**Protein distribution across three sucrose-gradient bands of microsomes from recombinant Chinese hamster ovary (CHO DP-12) cells [1-207 of 415]**

Suspension-grown CHO DP-12 cells, which secrete a humanized antibody against interleukin-8, were gently homogenized. A crude microsomal pellet was collected by high-speed centrifugation. This pellet was then separated on a discontinuous 10–60% sucrose gradient into three visible bands. By marker proteins and enzyme activity, the authors assigned the lightest band mainly to trans-Golgi, the middle band to cis/medial-Golgi and the densest band to endoplasmic reticulum.

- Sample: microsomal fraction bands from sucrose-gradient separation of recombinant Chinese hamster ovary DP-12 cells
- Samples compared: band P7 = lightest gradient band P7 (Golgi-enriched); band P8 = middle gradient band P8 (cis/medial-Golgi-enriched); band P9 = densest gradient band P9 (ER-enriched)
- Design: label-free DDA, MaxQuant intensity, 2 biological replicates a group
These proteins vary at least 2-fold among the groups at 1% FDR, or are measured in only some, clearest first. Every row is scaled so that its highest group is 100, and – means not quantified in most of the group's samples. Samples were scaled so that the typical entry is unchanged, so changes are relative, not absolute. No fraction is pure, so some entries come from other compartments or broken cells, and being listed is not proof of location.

| gene name | description | band P7 | band P8 | band P9 |
| --- | --- | --- | --- | --- |
| I79_004104 | UDP-glucose:glycoprotein glucosyltransferase 1 | <1 | 19 | 100 |
| I79_018277 | Actin, gamma-enteric smooth muscle | <1 | 15 | 100 |
| I79_006238 | Kinectin | <1 | 33 | 100 |
| I79_010658 | Prolyl 4-hydroxylase subunit alpha-1 | <1 | 20 | 100 |
| I79_003036 | Catalase | <1 | 6 | 100 |
| I79_010810 | Lumican | <1 | 15 | 100 |
| I79_002768 | Eukaryotic translation initiation factor 5A-1 | 100 | 57 | <1 |
| I79_011695 | Peptidylprolyl isomerase | <1 | 24 | 100 |
| I79_013488 | Protein canopy-like 2 | <1 | 20 | 100 |
| I79_012022 | Peptidylprolyl isomerase | <1 | 20 | 100 |
| I79_003587 | Reticulocalbin-2 | <1 | 32 | 100 |
| I79_022275 | Prolyl 3-hydroxylase 1 | <1 | 9 | 100 |
| I79_019124 | Putative ATP-dependent RNA helicase DDX23 | 100 | 53 | <1 |
| I79_002399 | Protein disulfide-isomerase | 1 | 33 | 100 |
| I79_001919 | Non-specific lipid-transfer protein | <1 | 7 | 100 |
| I79_006122 | Adipocyte plasma membrane-associated protein | <1 | 18 | 100 |
| I79_013187 | Antigen peptide transporter 2 | 1 | 25 | 100 |
| I79_002619 | Dolichyl-diphosphooligosaccharide--protein glycosyltransferase subunit 2 | <1 | 16 | 100 |
| I79_017443 | Cytoskeleton-associated protein 4 | 1 | 16 | 100 |
| I79_002617 | Dolichyl-diphosphooligosaccharide--protein glycosyltransferase subunit 2 | <1 | 14 | 100 |
| I79_003679 | Squalene synthetase | 1 | 19 | 100 |
| I79_019518 | Calcium-transporting ATPase | 1 | 42 | 100 |
| I79_020037 | ER membrane protein complex subunit 1 | <1 | 20 | 100 |
| I79_016741 | Neutral alpha-glucosidase AB | 2 | 21 | 100 |
| I79_010618 | 40S ribosomal protein S19 | 100 | 1 | 7 |
| I79_020295 | LDLR chaperone MESD | 1 | 23 | 100 |
| I79_005682 | CDK5 regulatory subunit-associated protein 3 | 1 | 16 | 100 |
| I79_000575 | Renin receptor | 1 | 17 | 100 |
| I79_020939 | Nodal modulator 1 | <1 | 11 | 100 |
| I79_013131 | Endoplasmin | 2 | 16 | 100 |
| I79_002071 | Solute carrier family 2, facilitated glucose transporter member 9 | 2 | 31 | 100 |
| H671_xg20171 | Vesicle-associated membrane protein 7 | 100 | 19 | 1 |
| I79_009411 | KDEL motif-containing protein 2 | 1 | 18 | 100 |
| I79_005851 | Glucosidase 2 subunit beta | 2 | 18 | 100 |
| I79_001877 | Destrin | 2 | 31 | 100 |
| I79_010895 | Prohibitin | 1 | 3 | 100 |
| I79_008982 | ADP/ATP translocase 2 | <1 | 3 | 100 |
| I79_000667 | Protein disulfide-isomerase A5 | 2 | 19 | 100 |
| I79_007162 | Dolichyl-diphosphooligosaccharide--protein glycosyltransferase 48 kDa subunit | 1 | 25 | 100 |
| I79_015621 | Basic leucine zipper and W2 domain-containing protein 2 | 100 | 28 | 2 |
| I79_012389 | 26S protease regulatory subunit 6B | 100 | 3 | 2 |
| I79_023615 | Procollagen-lysine,2-oxoglutarate 5-dioxygenase 1 | 2 | 14 | 100 |
| I79_010753 | Alpha-actinin-4 | 2 | 53 | 100 |
| I79_008180 | UPF0556 protein C19orf10-like | 2 | 21 | 100 |
| I79_004057 | Alpha-actinin-1 | 2 | 50 | 100 |
| H671_3g9744 | Proteasome subunit alpha type | 100 | 9 | 2 |
| I79_020107 | Hypoxia up-regulated protein 1 | 2 | 26 | 100 |
| H671_3g9525 | Calreticulin | 3 | 28 | 100 |
| I79_015661 | Coiled-coil domain-containing protein 115 | 1 | 13 | 100 |
| I79_015524 | Peptidylprolyl isomerase | 1 | 24 | 100 |
| I79_009930 | Collagen alpha-1(XII) chain | 1 | 13 | 100 |
| I79_009380 | PX domain-containing protein kinase-like protein | 100 | 2 | – |
| I79_008315 | 26S protease regulatory subunit 8 | 100 | 11 | 2 |
| I79_023549 | Sterol-4-alpha-carboxylate 3-dehydrogenase, decarboxylating | 2 | 19 | 100 |
| I79_026038 | 26S proteasome non-ATPase regulatory subunit 3 | 100 | 2 | – |
| I79_017809 | 26S proteasome non-ATPase regulatory subunit 2 | 100 | 2 | – |
| I79_007293 | Procollagen-lysine,2-oxoglutarate 5-dioxygenase 3 | 2 | 9 | 100 |
| I79_003032 | Caprin-1 | 100 | 14 | 2 |
| I79_013474 | ATP synthase subunit beta | 1 | 5 | 100 |
| I79_024805 | Reticulocalbin-3 | 3 | 56 | 100 |
| I79_004823 | ADP-ribosylation factor-like protein 8A | 100 | 21 | 3 |
| I79_021805 | Cofilin-1 | 3 | 37 | 100 |
| I79_012811 | Aspartyl/asparaginyl beta-hydroxylase | 2 | 18 | 100 |
| I79_017658 | Sulfatase-modifying factor 2 | 2 | 11 | 100 |
| I79_002875 | Cytoskeleton-associated protein 5 | 100 | 29 | 3 |
| I79_006839 | GDP-fucose protein O-fucosyltransferase 2 | 2 | 12 | 100 |
| I79_008476 | Thioredoxin domain-containing protein 5 | 3 | 35 | 100 |
| I79_003224 | Signal recognition particle receptor subunit beta | 2 | 25 | 100 |
| I79_017017 | Epoxide hydrolase 1 | 3 | 33 | 100 |
| I79_003994 | Erlin-2 | 2 | 39 | 100 |
| I79_007552 | Tetratricopeptide repeat protein 35 | 2 | 17 | 100 |
| I79_012085 | Chloride intracellular channel protein | 3 | 94 | 100 |
| I79_013967 | Translocon-associated protein subunit delta | 3 | 18 | 100 |
| I79_011286 | Microtubule-associated protein | 100 | 20 | 2 |
| I79_010118 | Eukaryotic translation initiation factor 5B | 100 | 24 | 3 |
| I79_005032 | DDRGK domain-containing protein 1 | 3 | 59 | 100 |
| I79_022367 | Nucleobindin-2 | 3 | 50 | 100 |
| I79_009504 | Stromal cell-derived factor 2-like protein 1 | 2 | 34 | 100 |
| I79_006677 | DnaJ homolog subfamily C member 10 | 2 | 11 | 100 |
| I79_002344 | Cysteine-rich with EGF-like domain protein 1 | 2 | 23 | 100 |
| I79_014257 | Eukaryotic translation initiation factor 1A | 100 | 37 | 2 |
| I79_010390 | Dolichyl-diphosphooligosaccharide--protein glycosyltransferase subunit 1 | 3 | 24 | 100 |
| I79_001666 | Actin, cytoplasmic 1 | 4 | 44 | 100 |
| I79_003169 | Reticulocalbin-1 | 2 | 33 | 100 |
| I79_019322 | 40S ribosomal protein S12 | 100 | 29 | 2 |
| I79_017505 | Laminin subunit beta-1 | 4 | 17 | 100 |
| I79_013434 | Endoplasmic reticulum resident protein ERp44 | 4 | 58 | 100 |
| I79_002571 | Prolactin regulatory element-binding protein | 2 | 20 | 100 |
| I79_012433 | Proteasome subunit beta type-1 | 100 | 4 | – |
| I79_020082 | Eukaryotic translation initiation factor 5A | 100 | 38 | 4 |
| I79_005787 | Serine palmitoyltransferase 2 | 2 | 19 | 100 |
| I79_015451 | FYVE and coiled-coil domain-containing protein 1 | 100 | 6 | 2 |
| I79_002686 | Cleavage and polyadenylation specificity factor subunit 6 | 100 | 62 | 2 |
| I79_007616 | Protein disulfide-isomerase A6 | 4 | 33 | 100 |
| I79_018909 | Proteasome-associated protein ECM29-like | 100 | 5 | 2 |
| I79_016100 | DnaJ-like subfamily B member 11 | 2 | 33 | 100 |
| I79_015733 | Prenylcysteine oxidase | 3 | 21 | 100 |
| I79_020720 | Structural maintenance of chromosomes protein 4 | 100 | 47 | 4 |
| I79_014645 | Ubiquitin carboxyl-terminal hydrolase | 100 | 3 | 3 |
| I79_014598 | Protein ERGIC-53 | 3 | 40 | 100 |
| I79_009069 | Double-stranded RNA-binding protein Staufen-like 1 | 100 | 27 | 2 |
| I79_017016 | Epoxide hydrolase 1 | 4 | 21 | 100 |
| I79_000392 | DnaJ-like subfamily C member 3 | 3 | 26 | 100 |
| I79_021170 | Plastin-3 | 4 | 100 | 98 |
| I79_019605 | Mannosyl-oligosaccharide glucosidase | 2 | 21 | 100 |
| I79_002982 | Kinesin-like protein | 11 | 1 | 100 |
| I79_004602 | 26S proteasome non-ATPase regulatory subunit 4 | 100 | 10 | 3 |
| I79_017225 | DNA helicase | 100 | 43 | 4 |
| I79_007502 | Gamma-glutamyltransferase 7 | 3 | 28 | 100 |
| I79_001394 | Putative ribosomal RNA methyltransferase NOP2 | 100 | 71 | 4 |
| I79_011863 | Transmembrane emp24 domain-containing protein 4 | 4 | 64 | 100 |
| I79_013326 | Protein canopy-like 3 | 3 | 38 | 100 |
| I79_013185 | Antigen peptide transporter 1 | 3 | 23 | 100 |
| H671_6g15509 | Eukaryotic translation initiation factor 2 subunit 2 | 100 | 29 | 3 |
| I79_024232 | RNA 3-terminal phosphate cyclase | 100 | 11 | 3 |
| I79_001729 | Aldehyde dehydrogenase | 4 | 57 | 100 |
| I79_006834 | Collagen alpha-1(VI) chain | 3 | 28 | 100 |
| I79_015493 | Estradiol 17-beta-dehydrogenase 12 | 3 | 24 | 100 |
| I79_022646 | Succinate dehydrogenase [ubiquinone] flavoprotein subunit, mitochondrial | 100 | 3 | 82 |
| I79_016691 | 26S proteasome non-ATPase regulatory subunit 7 | 100 | 10 | 4 |
| I79_024743 | 26S proteasome non-ATPase regulatory subunit 1 | 100 | 4 | – |
| I79_023644 | Eukaryotic translation initiation factor 4E | 100 | 4 | – |
| I79_007261 | NADPH--cytochrome P450 reductase | 3 | 31 | 100 |
| I79_013464 | 182 kDa tankyrase-1-binding protein | 100 | 14 | 3 |
| I79_019066 | Actin, cytoplasmic 2 | 4 | 34 | 100 |
| I79_006829 | Terpene cyclase/mutase family member | 5 | 29 | 100 |
| I79_017128 | 26S proteasome non-ATPase regulatory subunit 14 | 100 | 4 | 8 |
| I79_019620 | Flotillin-2 | 100 | 31 | 3 |
| I79_017987 | Chitinase domain-containing protein 1 | 3 | 9 | 100 |
| I79_002967 | Putative E3 ubiquitin-protein ligase HECTD3 | 100 | 2 | – |
| I79_009544 | Laminin subunit gamma-1 | 4 | 17 | 100 |
| I79_004483 | Interferon-inducible protein | 100 | 48 | 3 |
| I79_002888 | 26S protease regulatory subunit 6A | 100 | 4 | 7 |
| HSPA5 | Endoplasmic reticulum chaperone BiP | 6 | 25 | 100 |
| I79_008939 | Protein transport protein Sec61 subunit gamma | 3 | 22 | 100 |
| I79_006324 | Torsin-1A-interacting protein 2 | 4 | 31 | 100 |
| I79_004459 | F-box/LRR-repeat protein 2 | 3 | 13 | 100 |
| I79_005133 | Glycosyltransferase 25 family member 1 | 4 | 15 | 100 |
| I79_001428 | Prohibitin-2 | – | 4 | 100 |
| I79_012963 | Src substrate cortactin | 3 | 100 | 95 |
| I79_009089 | Tyrosine-protein phosphatase non-receptor type 1 | 3 | 12 | 100 |
| I79_003917 | FAS-associated factor 2 | 4 | 51 | 100 |
| I79_008317 | ATP-dependent RNA helicase DDX42 | 100 | 4 | – |
| I79_019105 | 26S protease regulatory subunit S10B | 100 | 5 | – |
| I79_019313 | DNA polymerase | 100 | 18 | 3 |
| I79_007263 | Malate dehydrogenase | 35 | 2 | 100 |
| I79_012939 | Eukaryotic translation initiation factor 2 subunit 3 | 100 | 39 | 3 |
| I79_021633 | Zinc transporter 7 | 3 | 9 | 100 |
| I79_014015 | Oxysterol-binding protein | 3 | 17 | 100 |
| H671_3g9988 | DNA helicase | 100 | 44 | 4 |
| I79_020398 | Long-chain fatty acid transport protein 4 | 3 | 25 | 100 |
| I79_003765 | Protein disulfide-isomerase A3 | 6 | 41 | 100 |
| I79_006206 | ADP/ATP translocase 2 | 2 | 6 | 100 |
| I79_004727 | Cysteine-rich protein 2 | 4 | 100 | 30 |
| I79_011398 | 60 kDa heat shock protein, mitochondrial | 3 | 6 | 100 |
| I79_004314 | CAP-Gly domain-containing linker protein 1 | 100 | 4 | – |
| Srsf1 | Splicing factor, arginine/serine-rich 1 | 100 | 11 | 3 |
| I79_024205 | Long-chain-fatty-acid--CoA ligase 3 | 4 | 28 | 100 |
| I79_003123 | Calumenin | 5 | 82 | 100 |
| I79_010439 | UPF0480 protein C15orf24-like | 4 | 19 | 100 |
| I79_010217 | Protein FAM98B | 100 | 38 | 4 |
| I79_004655 | ADP-ribosylation factor-like protein 8B | 100 | 21 | 4 |
| I79_021872 | Protein disulfide-isomerase A4 | 6 | 39 | 100 |
| I79_015375 | Plectin-1 | 100 | 28 | 5 |
| I79_008773 | Splicing factor 3A subunit 3 | 100 | 39 | 5 |
| I79_018166 | Coronin | 6 | 44 | 100 |
| I79_004653 | Inositol 1,4,5-trisphosphate receptor type 1 | 3 | 22 | 100 |
| I79_017418 | Developmentally-regulated GTP-binding protein 1 | 100 | 30 | 4 |
| H671_1g1968 | Chloride channel CLIC-like protein 1 | 5 | 100 | 85 |
| I79_012993 | Golgi integral membrane protein 4 | 18 | 100 | 5 |
| I79_009427 | Transmembrane emp24 domain-containing protein 10 | 5 | 61 | 100 |
| I79_012206 | Microtubule-actin cross-linking factor 1, isoform 4 | 100 | 9 | 4 |
| I79_002064 | Syntaxin-18 | 4 | 32 | 100 |
| I79_011287 | Putative ATP-dependent RNA helicase DHX30 | 100 | 34 | 6 |
| I79_005313 | Vigilin | 100 | 37 | 6 |
| I79_016650 | U1 small nuclear ribonucleoprotein 70 kDa | 100 | 20 | 3 |
| I79_017988 | AP-2 complex subunit alpha-2 | 4 | 25 | 100 |
| I79_014341 | Acyl-coenzyme A oxidase | – | 4 | 100 |
| I79_007181 | Proteasome subunit beta type | 100 | 4 | 8 |
| APE | DNA-(apurinic or apyrimidinic site) lyase | 100 | 39 | 4 |
| I79_024108 | UPF0420 protein C16orf58-like | 5 | 28 | 100 |
| I79_002933 | Fatty-acid amide hydrolase 1 | 4 | 39 | 100 |
| I79_021901 | KDEL motif-containing protein 1 | 5 | 15 | 100 |
| I79_008020 | Pre-B-cell leukemia transcription factor-interacting protein 1 | 6 | 48 | 100 |
| I79_006435 | Structural maintenance of chromosomes protein | 80 | 100 | 3 |
| I79_021884 | Beta-glucuronidase | 3 | 19 | 100 |
| I79_008979 | ADP-dependent glucokinase | 3 | 24 | 100 |
| I79_007928 | Chloride channel protein | 100 | 5 | – |
| I79_000956 | Na(+)/H(+) exchange regulatory cofactor NHE-RF | 4 | 100 | 65 |
| I79_006744 | Lactase-like protein | 100 | 38 | 4 |
| I79_021716 | 40S ribosomal protein S3 | 100 | 31 | 6 |
| I79_023076 | Torsin-1B | 5 | 46 | 100 |
| I79_007444 | Golgin subfamily B member 1 | 3 | 100 | 20 |
| I79_007224 | Microsomal glutathione S-transferase 1 | 7 | 41 | 100 |
| I79_019120 | Peptidylprolyl isomerase | 6 | 45 | 100 |
| I79_010238 | Superkiller viralicidic activity 2-like 2 | 100 | 32 | 4 |
| I79_024894 | 26S proteasome non-ATPase regulatory subunit 13 | 100 | 4 | – |
| I79_004874 | Kinesin-like protein | 100 | 70 | 5 |
| I79_015301 | Nidogen-1 | – | 5 | 100 |
| PAFAH1B1 | Platelet-activating factor acetylhydrolase IB subunit alpha | 6 | 46 | 100 |
| I79_022242 | UDP-glucuronosyltransferase | 5 | 51 | 100 |
| I79_009624 | Rho guanine nucleotide exchange factor 2 | 100 | 41 | 5 |
| I79_010243 | Peroxisomal multifunctional enzyme type 2 | – | 4 | 100 |
| I79_021945 | Pre-mRNA-processing factor 19 | 100 | 65 | 5 |
| I79_007793 | 26S protease regulatory subunit 4 | 100 | 9 | 5 |
| I79_009857 | Proteasomal ubiquitin receptor ADRM1 | 100 | 6 | – |
| I79_018902 | Arrestin domain-containing protein 1 | 5 | 9 | 100 |

Resident ER proteins peak in the densest band: folding and quality-control enzymes such as UDP-glucose:glycoprotein glucosyltransferase, protein disulfide-isomerase, endoplasmin and prolyl hydroxylases, plus oligosaccharyltransferase and translocon subunits. The lightest band is instead led by soluble cytosolic and nuclear proteins such as eIF5A, DDX23, SRSF1 and ribosomal protein S19, probably carried over from the sample loaded at the top of the gradient. The peroxisomal proteins catalase and non-specific lipid-transfer protein also peak in the densest band, so none of the bands is a pure organelle.